Title: Proteome of parental and BRAF-inhibitor-resistant A375 human melanoma cells with and without the eIF4A inhibitor CR-1-31-B (rows 1–184 of 736)

A375 is a human melanoma cell line that carries the BRAF V600E mutation and is sensitive to BRAF inhibitors. A375R was derived from it by selection in the BRAF inhibitor PLX4032 (vemurafenib). Both lines were treated for 36 hours with DMSO or 10 nM CR-1-31-B. CR-1-31-B is a rocaglate that clamps the RNA helicase eIF4A onto mRNA and blocks cap-dependent translation initiation, especially of transcripts with structured 5′ leaders.

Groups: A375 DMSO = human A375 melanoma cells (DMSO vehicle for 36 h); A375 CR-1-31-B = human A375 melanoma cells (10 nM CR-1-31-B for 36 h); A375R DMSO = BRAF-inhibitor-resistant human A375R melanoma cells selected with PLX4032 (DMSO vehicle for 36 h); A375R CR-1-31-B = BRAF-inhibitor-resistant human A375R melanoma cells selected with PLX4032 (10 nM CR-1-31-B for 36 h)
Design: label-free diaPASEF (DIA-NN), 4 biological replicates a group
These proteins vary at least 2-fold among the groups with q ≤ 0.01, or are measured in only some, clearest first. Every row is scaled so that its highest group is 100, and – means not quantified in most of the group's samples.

NES, Nestin: A375 DMSO = 73, A375 CR-1-31-B = 100, A375R DMSO = 7, A375R CR-1-31-B = 9
SORBS2, Sorbin and SH3 domain-containing protein 2: A375 DMSO = 10, A375 CR-1-31-B = 100, A375R DMSO = 55, A375R CR-1-31-B = 77
RRM2, Ribonucleoside-diphosphate reductase subunit M2: A375 DMSO = 16, A375 CR-1-31-B = 100, A375R DMSO = 21, A375R CR-1-31-B = 81
TIMP1, Metalloproteinase inhibitor 1: A375 DMSO = 11, A375 CR-1-31-B = 100, A375R DMSO = 12, A375R CR-1-31-B = 17
SQSTM1, Sequestosome-1: A375 DMSO = 13, A375 CR-1-31-B = 76, A375R DMSO = 31, A375R CR-1-31-B = 100
SPARC, SPARC: A375 DMSO = 43, A375 CR-1-31-B = 57, A375R DMSO = 100, A375R CR-1-31-B = 10
MAGEA10, Melanoma-associated antigen 10: A375 DMSO = 22, A375 CR-1-31-B = 11, A375R DMSO = 100, A375R CR-1-31-B = 51
SERPINA3, Alpha-1-antichymotrypsin: A375 DMSO = 100, A375 CR-1-31-B = 12, A375R DMSO = 25, A375R CR-1-31-B = –
LPXN, Leupaxin: A375 DMSO = 15, A375 CR-1-31-B = 62, A375R DMSO = 52, A375R CR-1-31-B = 100
HLA-DQB1, HLA class II histocompatibility antigen, DQ beta 1 chain: A375 DMSO = 14, A375 CR-1-31-B = 69, A375R DMSO = 40, A375R CR-1-31-B = 100
AKR1C2, Aldo-keto reductase family 1 member C2: A375 DMSO = 21, A375 CR-1-31-B = 17, A375R DMSO = 98, A375R CR-1-31-B = 100
ATP13A1, Endoplasmic reticulum transmembrane helix translocase: A375 DMSO = 81, A375 CR-1-31-B = 100, A375R DMSO = 38, A375R CR-1-31-B = 20
HLA-DQA1, HLA class II histocompatibility antigen, DQ alpha 1 chain: A375 DMSO = 12, A375 CR-1-31-B = 70, A375R DMSO = 38, A375R CR-1-31-B = 100
TGM2, Protein-glutamine gamma-glutamyltransferase 2: A375 DMSO = 20, A375 CR-1-31-B = 19, A375R DMSO = 100, A375R CR-1-31-B = 92
SLC38A2, Sodium-coupled neutral amino acid symporter 2: A375 DMSO = 26, A375 CR-1-31-B = 100, A375R DMSO = 21, A375R CR-1-31-B = 50
NAMPT, Nicotinamide phosphoribosyltransferase: A375 DMSO = 23, A375 CR-1-31-B = 30, A375R DMSO = 51, A375R CR-1-31-B = 100
RBMS2, RNA-binding motif, single-stranded-interacting protein 2: A375 DMSO = 17, A375 CR-1-31-B = 37, A375R DMSO = 55, A375R CR-1-31-B = 100
GPRC5A, Retinoic acid-induced protein 3: A375 DMSO = 20, A375 CR-1-31-B = 81, A375R DMSO = 61, A375R CR-1-31-B = 100
SPRY4, Protein sprouty homolog 4: A375 DMSO = 68, A375 CR-1-31-B = 100, A375R DMSO = 24, A375R CR-1-31-B = 18
LAMC1, Laminin subunit gamma-1: A375 DMSO = 97, A375 CR-1-31-B = 32, A375R DMSO = 100, A375R CR-1-31-B = 21
L1RE1, LINE-1 retrotransposable element ORF1 protein: A375 DMSO = 61, A375 CR-1-31-B = 24, A375R DMSO = 100, A375R CR-1-31-B = 49
GOLM1, Golgi membrane protein 1: A375 DMSO = 80, A375 CR-1-31-B = 24, A375R DMSO = 100, A375R CR-1-31-B = 24
ISG20, Interferon-stimulated gene 20 kDa protein: A375 DMSO = 78, A375 CR-1-31-B = 51, A375R DMSO = 100, A375R CR-1-31-B = 17
HLA-DPB1, HLA class II histocompatibility antigen, DP beta 1 chain: A375 DMSO = 21, A375 CR-1-31-B = 100, A375R DMSO = 21, A375R CR-1-31-B = 50
RIOK3, Serine/threonine-protein kinase RIO3: A375 DMSO = 23, A375 CR-1-31-B = 95, A375R DMSO = 31, A375R CR-1-31-B = 100
APOBEC3C, DNA dC->dU-editing enzyme APOBEC-3C: A375 DMSO = 35, A375 CR-1-31-B = 14, A375R DMSO = 100, A375R CR-1-31-B = 35
MLF2, Myeloid leukemia factor 2: A375 DMSO = 85, A375 CR-1-31-B = 27, A375R DMSO = 100, A375R CR-1-31-B = 16
SMTN, Smoothelin: A375 DMSO = 17, A375 CR-1-31-B = 59, A375R DMSO = 59, A375R CR-1-31-B = 100
FAT1, Protocadherin Fat 1: A375 DMSO = 19, A375 CR-1-31-B = 100, A375R DMSO = 30, A375R CR-1-31-B = 79
NNMT, Nicotinamide N-methyltransferase: A375 DMSO = 26, A375 CR-1-31-B = 51, A375R DMSO = 63, A375R CR-1-31-B = 100
ERBB3, Receptor tyrosine-protein kinase erbB-3: A375 DMSO = 24, A375 CR-1-31-B = 100, A375R DMSO = 27, A375R CR-1-31-B = 16
FOS, Protein c-Fos: A375 DMSO = 10, A375 CR-1-31-B = 100, A375R DMSO = –, A375R CR-1-31-B = 50
HLA-DPA1, HLA class II histocompatibility antigen, DP alpha 1 chain: A375 DMSO = 22, A375 CR-1-31-B = 100, A375R DMSO = 30, A375R CR-1-31-B = 76
CD44, CD44 antigen: A375 DMSO = 26, A375 CR-1-31-B = 62, A375R DMSO = 46, A375R CR-1-31-B = 100
CEMIP2, Cell surface hyaluronidase CEMIP2: A375 DMSO = 37, A375 CR-1-31-B = 100, A375R DMSO = 34, A375R CR-1-31-B = 29
LGALS3BP, Galectin-3-binding protein: A375 DMSO = 74, A375 CR-1-31-B = 31, A375R DMSO = 100, A375R CR-1-31-B = 29
ANKH, Mineralization regulator ANKH: A375 DMSO = 100, A375 CR-1-31-B = 61, A375R DMSO = 27, A375R CR-1-31-B = 21
MAGEC2, Melanoma-associated antigen C2: A375 DMSO = 62, A375 CR-1-31-B = 29, A375R DMSO = 100, A375R CR-1-31-B = 54
LOXL4, Lysyl oxidase homolog 4: A375 DMSO = 21, A375 CR-1-31-B = –, A375R DMSO = 100, A375R CR-1-31-B = 21
FOSL1, Fos-related antigen 1: A375 DMSO = 27, A375 CR-1-31-B = 69, A375R DMSO = 63, A375R CR-1-31-B = 100
SPATS2L, SPATS2-like protein: A375 DMSO = 100, A375 CR-1-31-B = 51, A375R DMSO = 34, A375R CR-1-31-B = 29
MCAM, Cell surface glycoprotein MUC18: A375 DMSO = 33, A375 CR-1-31-B = 70, A375R DMSO = 72, A375R CR-1-31-B = 100
LDLR, Low-density lipoprotein receptor: A375 DMSO = 28, A375 CR-1-31-B = 100, A375R DMSO = 48, A375R CR-1-31-B = 74
LAMB1, Laminin subunit beta-1: A375 DMSO = 92, A375 CR-1-31-B = 40, A375R DMSO = 100, A375R CR-1-31-B = 26
TIMP3, Metalloproteinase inhibitor 3: A375 DMSO = 20, A375 CR-1-31-B = 72, A375R DMSO = 100, A375R CR-1-31-B = 43
PTGFRN, Prostaglandin F2 receptor negative regulator: A375 DMSO = 100, A375 CR-1-31-B = 35, A375R DMSO = 55, A375R CR-1-31-B = 28
BCKDK, Branched-chain alpha-ketoacid dehydrogenase kinase: A375 DMSO = 88, A375 CR-1-31-B = 18, A375R DMSO = 100, A375R CR-1-31-B = 26
SLC2A1, Solute carrier family 2, facilitated glucose transporter member 1: A375 DMSO = 44, A375 CR-1-31-B = 30, A375R DMSO = 100, A375R CR-1-31-B = 69
AHR, Aryl hydrocarbon receptor: A375 DMSO = 100, A375 CR-1-31-B = 25, A375R DMSO = 84, A375R CR-1-31-B = –
ESRRA, Steroid hormone receptor ERR1: A375 DMSO = 100, A375 CR-1-31-B = 20, A375R DMSO = 90, A375R CR-1-31-B = –
PRRX1, Paired mesoderm homeobox protein 1: A375 DMSO = 100, A375 CR-1-31-B = 18, A375R DMSO = 28, A375R CR-1-31-B = –
SERPINE2, Glia-derived nexin: A375 DMSO = 56, A375 CR-1-31-B = 86, A375R DMSO = 100, A375R CR-1-31-B = 29
KIF2C, Kinesin-like protein KIF2C: A375 DMSO = 33, A375 CR-1-31-B = 91, A375R DMSO = 39, A375R CR-1-31-B = 100
PLOD2, Procollagen-lysine,2-oxoglutarate 5-dioxygenase 2: A375 DMSO = 53, A375 CR-1-31-B = 27, A375R DMSO = 100, A375R CR-1-31-B = 51
ROBO1, Roundabout homolog 1: A375 DMSO = 66, A375 CR-1-31-B = 20, A375R DMSO = 100, A375R CR-1-31-B = 29
UBE2T, Ubiquitin-conjugating enzyme E2 T: A375 DMSO = 58, A375 CR-1-31-B = 28, A375R DMSO = 100, A375R CR-1-31-B = 38
SOX5, Transcription factor SOX-5: A375 DMSO = 100, A375 CR-1-31-B = 48, A375R DMSO = 59, A375R CR-1-31-B = 25
MTHFD2, Bifunctional methylenetetrahydrofolate dehydrogenase/cyclohydrolase, mitochondrial: A375 DMSO = 33, A375 CR-1-31-B = 100, A375R DMSO = 45, A375R CR-1-31-B = 86
NUFIP2, FMR1-interacting protein NUFIP2: A375 DMSO = 36, A375 CR-1-31-B = 100, A375R DMSO = 37, A375R CR-1-31-B = 91
FHL1, Four and a half LIM domains protein 1: A375 DMSO = 100, A375 CR-1-31-B = 57, A375R DMSO = 17, A375R CR-1-31-B = –
MYADM, Myeloid-associated differentiation marker: A375 DMSO = 27, A375 CR-1-31-B = 100, A375R DMSO = 52, A375R CR-1-31-B = 100
NEFL, Neurofilament light polypeptide: A375 DMSO = 60, A375 CR-1-31-B = 100, A375R DMSO = 21, A375R CR-1-31-B = 44
HLTF, Helicase-like transcription factor: A375 DMSO = 84, A375 CR-1-31-B = 30, A375R DMSO = 100, A375R CR-1-31-B = 40
PPIB, Peptidyl-prolyl cis-trans isomerase B: A375 DMSO = 57, A375 CR-1-31-B = 100, A375R DMSO = 31, A375R CR-1-31-B = 41
NEU1, Sialidase-1: A375 DMSO = 50, A375 CR-1-31-B = 22, A375R DMSO = 100, A375R CR-1-31-B = 29
HMGCS1, Hydroxymethylglutaryl-CoA synthase, cytoplasmic: A375 DMSO = 32, A375 CR-1-31-B = 48, A375R DMSO = 53, A375R CR-1-31-B = 100
SLC20A1, Sodium-dependent phosphate transporter 1: A375 DMSO = 30, A375 CR-1-31-B = 100, A375R DMSO = 43, A375R CR-1-31-B = 40
STARD13, StAR-related lipid transfer protein 13: A375 DMSO = 30, A375 CR-1-31-B = 90, A375R DMSO = 47, A375R CR-1-31-B = 100
S100A4, Protein S100-A4: A375 DMSO = 83, A375 CR-1-31-B = 100, A375R DMSO = 31, A375R CR-1-31-B = 35
TMEM87A, Transmembrane protein 87A: A375 DMSO = 46, A375 CR-1-31-B = 100, A375R DMSO = 27, A375R CR-1-31-B = 49
SCD, Stearoyl-CoA desaturase: A375 DMSO = 84, A375 CR-1-31-B = 41, A375R DMSO = 100, A375R CR-1-31-B = 25
ANXA2, Annexin A2: A375 DMSO = 32, A375 CR-1-31-B = 74, A375R DMSO = 65, A375R CR-1-31-B = 100
CTSZ, Cathepsin Z: A375 DMSO = 100, A375 CR-1-31-B = 39, A375R DMSO = 94, A375R CR-1-31-B = 33
PLIN2, Perilipin-2: A375 DMSO = 50, A375 CR-1-31-B = 100, A375R DMSO = 34, A375R CR-1-31-B = 92
TIMMDC1, Complex I assembly factor TIMMDC1, mitochondrial: A375 DMSO = 72, A375 CR-1-31-B = 28, A375R DMSO = 100, A375R CR-1-31-B = 28
SERPINB8, Serpin B8: A375 DMSO = 30, A375 CR-1-31-B = 56, A375R DMSO = 58, A375R CR-1-31-B = 100
LGALS3, Galectin-3: A375 DMSO = 54, A375 CR-1-31-B = 100, A375R DMSO = 33, A375R CR-1-31-B = 55
RPS6KA3, Ribosomal protein S6 kinase alpha-3: A375 DMSO = 100, A375 CR-1-31-B = 66, A375R DMSO = 69, A375R CR-1-31-B = 35
NIBAN1, Protein Niban 1: A375 DMSO = 32, A375 CR-1-31-B = 40, A375R DMSO = 86, A375R CR-1-31-B = 100
CASC3, Protein CASC3: A375 DMSO = 31, A375 CR-1-31-B = 78, A375R DMSO = 37, A375R CR-1-31-B = 100
APOBEC3G, DNA dC->dU-editing enzyme APOBEC-3G: A375 DMSO = 23, A375 CR-1-31-B = –, A375R DMSO = 100, A375R CR-1-31-B = 62
IREB2, Iron-responsive element-binding protein 2: A375 DMSO = 24, A375 CR-1-31-B = 100, A375R DMSO = 14, A375R CR-1-31-B = 51
APOBEC3B, DNA dC->dU-editing enzyme APOBEC-3B: A375 DMSO = 61, A375 CR-1-31-B = 32, A375R DMSO = 100, A375R CR-1-31-B = 38
SDC1, Syndecan-1: A375 DMSO = 60, A375 CR-1-31-B = 17, A375R DMSO = 100, A375R CR-1-31-B = –
EIF1, Eukaryotic translation initiation factor 1: A375 DMSO = 35, A375 CR-1-31-B = 100, A375R DMSO = 50, A375R CR-1-31-B = 88
GBP2, Guanylate-binding protein 2: A375 DMSO = 100, A375 CR-1-31-B = 48, A375R DMSO = 33, A375R CR-1-31-B = 23
ITGB5, Integrin beta-5: A375 DMSO = 92, A375 CR-1-31-B = 32, A375R DMSO = 100, A375R CR-1-31-B = 40
SLC30A1, Proton-coupled zinc antiporter SLC30A1: A375 DMSO = 32, A375 CR-1-31-B = 100, A375R DMSO = 40, A375R CR-1-31-B = 89
WRAP73, WD repeat-containing protein WRAP73: A375 DMSO = 100, A375 CR-1-31-B = 40, A375R DMSO = 82, A375R CR-1-31-B = 16
CDK4, Cyclin-dependent kinase 4: A375 DMSO = 67, A375 CR-1-31-B = 28, A375R DMSO = 100, A375R CR-1-31-B = 32
CAV1, Caveolin-1: A375 DMSO = 31, A375 CR-1-31-B = 58, A375R DMSO = 90, A375R CR-1-31-B = 100
ITGA1, Integrin alpha-1: A375 DMSO = 54, A375 CR-1-31-B = 27, A375R DMSO = 100, A375R CR-1-31-B = 34
CKAP2, Cytoskeleton-associated protein 2: A375 DMSO = 31, A375 CR-1-31-B = 93, A375R DMSO = 37, A375R CR-1-31-B = 100
FTL, Ferritin light chain: A375 DMSO = 35, A375 CR-1-31-B = 78, A375R DMSO = 45, A375R CR-1-31-B = 100
EEF1D, Elongation factor 1-delta: A375 DMSO = 40, A375 CR-1-31-B = 59, A375R DMSO = 56, A375R CR-1-31-B = 100
AMOTL1, Angiomotin-like protein 1: A375 DMSO = 100, A375 CR-1-31-B = 61, A375R DMSO = 76, A375R CR-1-31-B = 21
COL4A2, Collagen alpha-2(IV) chain: A375 DMSO = 96, A375 CR-1-31-B = 41, A375R DMSO = 100, A375R CR-1-31-B = 34
CYRIB, CYFIP-related Rac1 interactor B: A375 DMSO = 56, A375 CR-1-31-B = 36, A375R DMSO = 100, A375R CR-1-31-B = 72
TOP2A, DNA topoisomerase 2-alpha: A375 DMSO = 41, A375 CR-1-31-B = 100, A375R DMSO = 38, A375R CR-1-31-B = 73
CALB2, Calretinin: A375 DMSO = 51, A375 CR-1-31-B = 34, A375R DMSO = 100, A375R CR-1-31-B = 83
CD70, CD70 antigen: A375 DMSO = 42, A375 CR-1-31-B = 33, A375R DMSO = 100, A375R CR-1-31-B = 82
CKB, Creatine kinase B-type: A375 DMSO = 100, A375 CR-1-31-B = 73, A375R DMSO = 45, A375R CR-1-31-B = 32
MVP, Major vault protein: A375 DMSO = 46, A375 CR-1-31-B = 38, A375R DMSO = 100, A375R CR-1-31-B = 52
MCL1, Induced myeloid leukemia cell differentiation protein Mcl-1: A375 DMSO = 26, A375 CR-1-31-B = 100, A375R DMSO = 61, A375R CR-1-31-B = 39
TUBB2A, Tubulin beta-2A chain: A375 DMSO = 35, A375 CR-1-31-B = 100, A375R DMSO = 32, A375R CR-1-31-B = 81
MYOF, Myoferlin: A375 DMSO = 43, A375 CR-1-31-B = 86, A375R DMSO = 82, A375R CR-1-31-B = 100
GSN, Gelsolin: A375 DMSO = 100, A375 CR-1-31-B = 65, A375R DMSO = 41, A375R CR-1-31-B = 35
IPO8, Importin-8: A375 DMSO = 99, A375 CR-1-31-B = 38, A375R DMSO = 100, A375R CR-1-31-B = 49
VGF, Neurosecretory protein VGF: A375 DMSO = 68, A375 CR-1-31-B = 100, A375R DMSO = 53, A375R CR-1-31-B = 24
ISYNA1, Inositol-3-phosphate synthase 1: A375 DMSO = 100, A375 CR-1-31-B = 65, A375R DMSO = 32, A375R CR-1-31-B = 29
SRFBP1, Serum response factor-binding protein 1: A375 DMSO = 41, A375 CR-1-31-B = 100, A375R DMSO = 39, A375R CR-1-31-B = 79
ATP2B4, Plasma membrane calcium-transporting ATPase 4: A375 DMSO = 68, A375 CR-1-31-B = 36, A375R DMSO = 100, A375R CR-1-31-B = 49
ASNS, Asparagine synthetase [glutamine-hydrolyzing]: A375 DMSO = 57, A375 CR-1-31-B = 100, A375R DMSO = 42, A375R CR-1-31-B = 79
OGT, UDP-N-acetylglucosamine--peptide N-acetylglucosaminyltransferase 110 kDa subunit: A375 DMSO = 100, A375 CR-1-31-B = 47, A375R DMSO = 94, A375R CR-1-31-B = 42
CSK, Tyrosine-protein kinase CSK: A375 DMSO = 100, A375 CR-1-31-B = 56, A375R DMSO = 61, A375R CR-1-31-B = 40
CETN3, Centrin-3: A375 DMSO = 82, A375 CR-1-31-B = 29, A375R DMSO = 100, A375R CR-1-31-B = –
S100A10, Protein S100-A10: A375 DMSO = 37, A375 CR-1-31-B = 94, A375R DMSO = 66, A375R CR-1-31-B = 100
GSK3B, Glycogen synthase kinase-3 beta: A375 DMSO = 82, A375 CR-1-31-B = 24, A375R DMSO = 100, A375R CR-1-31-B = 38
MTHFD1L, Monofunctional C1-tetrahydrofolate synthase, mitochondrial: A375 DMSO = 44, A375 CR-1-31-B = 100, A375R DMSO = 47, A375R CR-1-31-B = 73
HMOX1, Heme oxygenase 1: A375 DMSO = 27, A375 CR-1-31-B = 46, A375R DMSO = 45, A375R CR-1-31-B = 100
NR4A1, Nuclear receptor subfamily 4immunitygroup A member 1: A375 DMSO = 21, A375 CR-1-31-B = 100, A375R DMSO = 26, A375R CR-1-31-B = –
PRKAR1A, cAMP-dependent protein kinase type I-alpha regulatory subunit: A375 DMSO = 93, A375 CR-1-31-B = 41, A375R DMSO = 100, A375R CR-1-31-B = 41
THBS1, Thrombospondin-1: A375 DMSO = 30, A375 CR-1-31-B = 100, A375R DMSO = 96, A375R CR-1-31-B = 58
NCEH1, Neutral cholesterol ester hydrolase 1: A375 DMSO = 36, A375 CR-1-31-B = 57, A375R DMSO = 74, A375R CR-1-31-B = 100
ALAS1, 5-aminolevulinate synthase, non-specific, mitochondrial: A375 DMSO = 100, A375 CR-1-31-B = 36, A375R DMSO = 62, A375R CR-1-31-B = 27
FKBP8, Peptidyl-prolyl cis-trans isomerase FKBP8: A375 DMSO = 82, A375 CR-1-31-B = 38, A375R DMSO = 100, A375R CR-1-31-B = 45
LAMA4, Laminin subunit alpha-4: A375 DMSO = 85, A375 CR-1-31-B = 27, A375R DMSO = 100, A375R CR-1-31-B = –
METAP2, Methionine aminopeptidase 2: A375 DMSO = 50, A375 CR-1-31-B = 88, A375R DMSO = 41, A375R CR-1-31-B = 100
CRYBG1, Beta/gamma crystallin domain-containing protein 1: A375 DMSO = 72, A375 CR-1-31-B = 100, A375R DMSO = 39, A375R CR-1-31-B = 40
ITGA2, Integrin alpha-2: A375 DMSO = 39, A375 CR-1-31-B = 40, A375R DMSO = 100, A375R CR-1-31-B = 77
CHMP4B, Charged multivesicular body protein 4b: A375 DMSO = 80, A375 CR-1-31-B = 34, A375R DMSO = 100, A375R CR-1-31-B = 49
NT5C3A, Cytosolic 5'-nucleotidase 3A: A375 DMSO = 48, A375 CR-1-31-B = 100, A375R DMSO = 37, A375R CR-1-31-B = 70
BAIAP2, BAR/IMD domain-containing adapter protein 2: A375 DMSO = 38, A375 CR-1-31-B = 53, A375R DMSO = 66, A375R CR-1-31-B = 100
KYNU, Kynureninase: A375 DMSO = 41, A375 CR-1-31-B = 70, A375R DMSO = 100, A375R CR-1-31-B = 94
CD74, HLA class II histocompatibility antigen gamma chain: A375 DMSO = 36, A375 CR-1-31-B = 100, A375R DMSO = 56, A375R CR-1-31-B = 36
VPS16, Vacuolar protein sorting-associated protein 16 homolog: A375 DMSO = 100, A375 CR-1-31-B = 75, A375R DMSO = 63, A375R CR-1-31-B = 41
ALCAM, CD166 antigen: A375 DMSO = 30, A375 CR-1-31-B = 32, A375R DMSO = 100, A375R CR-1-31-B = 50
PREPL, Prolyl endopeptidase-like: A375 DMSO = 82, A375 CR-1-31-B = 44, A375R DMSO = 100, A375R CR-1-31-B = 33
SAMD1, Sterile alpha motif domain-containing protein 1: A375 DMSO = 100, A375 CR-1-31-B = 47, A375R DMSO = 78, A375R CR-1-31-B = 36
IRGQ, Immunity-related GTPase family Q protein: A375 DMSO = 42, A375 CR-1-31-B = 100, A375R DMSO = 41, A375R CR-1-31-B = 86
EEF1B2, Elongation factor 1-beta: A375 DMSO = 53, A375 CR-1-31-B = 92, A375R DMSO = 46, A375R CR-1-31-B = 100
IFITM3, Interferon-induced transmembrane protein 3: A375 DMSO = 31, A375 CR-1-31-B = 100, A375R DMSO = 39, A375R CR-1-31-B = 56
COQ8B, Atypical kinase COQ8B, mitochondrial: A375 DMSO = 100, A375 CR-1-31-B = 74, A375R DMSO = 80, A375R CR-1-31-B = 31
EHD1, EH domain-containing protein 1: A375 DMSO = 43, A375 CR-1-31-B = 84, A375R DMSO = 53, A375R CR-1-31-B = 100
ANXA6, Annexin A6: A375 DMSO = 54, A375 CR-1-31-B = 38, A375R DMSO = 100, A375R CR-1-31-B = 89
EIF3J, Eukaryotic translation initiation factor 3 subunit J: A375 DMSO = 65, A375 CR-1-31-B = 100, A375R DMSO = 44, A375R CR-1-31-B = 85
MAK16, Protein MAK16 homolog: A375 DMSO = 65, A375 CR-1-31-B = 100, A375R DMSO = 38, A375R CR-1-31-B = 56
BRD3, Bromodomain-containing protein 3: A375 DMSO = 100, A375 CR-1-31-B = 38, A375R DMSO = 83, A375R CR-1-31-B = 37
RANGRF, Ran guanine nucleotide release factor: A375 DMSO = 74, A375 CR-1-31-B = 29, A375R DMSO = 100, A375R CR-1-31-B = –
TAGLN3, Transgelin-3: A375 DMSO = 35, A375 CR-1-31-B = 56, A375R DMSO = 57, A375R CR-1-31-B = 100
PAGE5, P antigen family member 5: A375 DMSO = 61, A375 CR-1-31-B = 39, A375R DMSO = 100, A375R CR-1-31-B = 88
DUSP23, Dual specificity protein phosphatase 23: A375 DMSO = 49, A375 CR-1-31-B = 34, A375R DMSO = 100, A375R CR-1-31-B = 86
SLC7A5, Large neutral amino acids transporter small subunit 1: A375 DMSO = 34, A375 CR-1-31-B = 67, A375R DMSO = 60, A375R CR-1-31-B = 100
HMGN5, High mobility group nucleosome-binding domain-containing protein 5: A375 DMSO = 55, A375 CR-1-31-B = 31, A375R DMSO = 100, A375R CR-1-31-B = 65
CCDC50, Coiled-coil domain-containing protein 50: A375 DMSO = 50, A375 CR-1-31-B = 42, A375R DMSO = 100, A375R CR-1-31-B = 92
PACSIN3, Protein kinase C and casein kinase substrate in neurons protein 3: A375 DMSO = 100, A375 CR-1-31-B = 47, A375R DMSO = 100, A375R CR-1-31-B = 55
LPCAT2, Lysophosphatidylcholine acyltransferase 2: A375 DMSO = 57, A375 CR-1-31-B = 100, A375R DMSO = 39, A375R CR-1-31-B = 46
ALDOC, Fructose-bisphosphate aldolase C: A375 DMSO = 59, A375 CR-1-31-B = 41, A375R DMSO = 100, A375R CR-1-31-B = 86
KIF22, Kinesin-like protein KIF22: A375 DMSO = 53, A375 CR-1-31-B = 100, A375R DMSO = 43, A375R CR-1-31-B = 61
FARP1, FERM, ARHGEF and pleckstrin domain-containing protein 1: A375 DMSO = 100, A375 CR-1-31-B = 67, A375R DMSO = 44, A375R CR-1-31-B = 36
COL6A1, Collagen alpha-1(VI) chain: A375 DMSO = 100, A375 CR-1-31-B = 64, A375R DMSO = 38, A375R CR-1-31-B = 29
RAPH1, Ras-associated and pleckstrin homology domains-containing protein 1: A375 DMSO = 39, A375 CR-1-31-B = 100, A375R DMSO = 40, A375R CR-1-31-B = 67
PLEC, Plectin: A375 DMSO = 47, A375 CR-1-31-B = 58, A375R DMSO = 100, A375R CR-1-31-B = 99
LPCAT4, Lysophospholipid acyltransferase LPCAT4: A375 DMSO = 100, A375 CR-1-31-B = 42, A375R DMSO = 73, A375R CR-1-31-B = 37
EHD3, EH domain-containing protein 3: A375 DMSO = 54, A375 CR-1-31-B = 34, A375R DMSO = 100, A375R CR-1-31-B = 62
EEF1A1, Elongation factor 1-alpha 1: A375 DMSO = 43, A375 CR-1-31-B = 75, A375R DMSO = 57, A375R CR-1-31-B = 100
KCTD12, BTB/POZ domain-containing protein KCTD12: A375 DMSO = 40, A375 CR-1-31-B = 32, A375R DMSO = 77, A375R CR-1-31-B = 100
COL19A1, Collagen alpha-1(XIX) chain: A375 DMSO = 34, A375 CR-1-31-B = 100, A375R DMSO = 30, A375R CR-1-31-B = 41
RUNX3, Runt-related transcription factor 3: A375 DMSO = 62, A375 CR-1-31-B = 100, A375R DMSO = 31, A375R CR-1-31-B = 36
OGA, Protein O-GlcNAcase: A375 DMSO = 93, A375 CR-1-31-B = 45, A375R DMSO = 100, A375R CR-1-31-B = 53
SMYD3, Histone-lysine N-methyltransferase SMYD3: A375 DMSO = 100, A375 CR-1-31-B = 24, A375R DMSO = 89, A375R CR-1-31-B = –
LRSAM1, E3 ubiquitin-protein ligase LRSAM1: A375 DMSO = 95, A375 CR-1-31-B = 40, A375R DMSO = 100, A375R CR-1-31-B = 50
RPL22L1, Ribosomal protein eL22-like: A375 DMSO = 100, A375 CR-1-31-B = 56, A375R DMSO = 55, A375R CR-1-31-B = 34
RSL24D1, Probable ribosome biogenesis protein RLP24: A375 DMSO = 61, A375 CR-1-31-B = 100, A375R DMSO = 37, A375R CR-1-31-B = 60
DHFR, Dihydrofolate reductase: A375 DMSO = 40, A375 CR-1-31-B = 48, A375R DMSO = 72, A375R CR-1-31-B = 100
CAB39, Calcium-binding protein 39: A375 DMSO = 100, A375 CR-1-31-B = 51, A375R DMSO = 84, A375R CR-1-31-B = 46
EIF2A, Eukaryotic translation initiation factor 2A: A375 DMSO = 45, A375 CR-1-31-B = 67, A375R DMSO = 67, A375R CR-1-31-B = 100
CEP41, Centrosomal protein of 41 kDa: A375 DMSO = 82, A375 CR-1-31-B = 39, A375R DMSO = 100, A375R CR-1-31-B = 55
RABGGTB, Geranylgeranyl transferase type-2 subunit beta: A375 DMSO = 43, A375 CR-1-31-B = 100, A375R DMSO = 44, A375R CR-1-31-B = 87
ADD1, Alpha-adducin: A375 DMSO = 79, A375 CR-1-31-B = 49, A375R DMSO = 100, A375R CR-1-31-B = 45
GLRX, Glutaredoxin-1: A375 DMSO = 49, A375 CR-1-31-B = 39, A375R DMSO = 100, A375R CR-1-31-B = 96
TFRC, Transferrin receptor protein 1: A375 DMSO = 44, A375 CR-1-31-B = 83, A375R DMSO = 58, A375R CR-1-31-B = 100
SPTY2D1, Protein SPT2 homolog: A375 DMSO = 43, A375 CR-1-31-B = 100, A375R DMSO = 41, A375R CR-1-31-B = 81
GSDMD, Gasdermin-D: A375 DMSO = 76, A375 CR-1-31-B = 41, A375R DMSO = 100, A375R CR-1-31-B = 75

Nestin is highest in parental A375 cells and much lower in A375R. Resistant cells instead carry more TGM2 and AKR1C2, and more SPARC and MAGEA10 when untreated. CR-1-31-B raises SQSTM1 and the HLA class II chains DQA1 and DQB1 in both lines. A375R is a single selected derivative, so some of its differences may reflect clonal drift rather than resistance itself.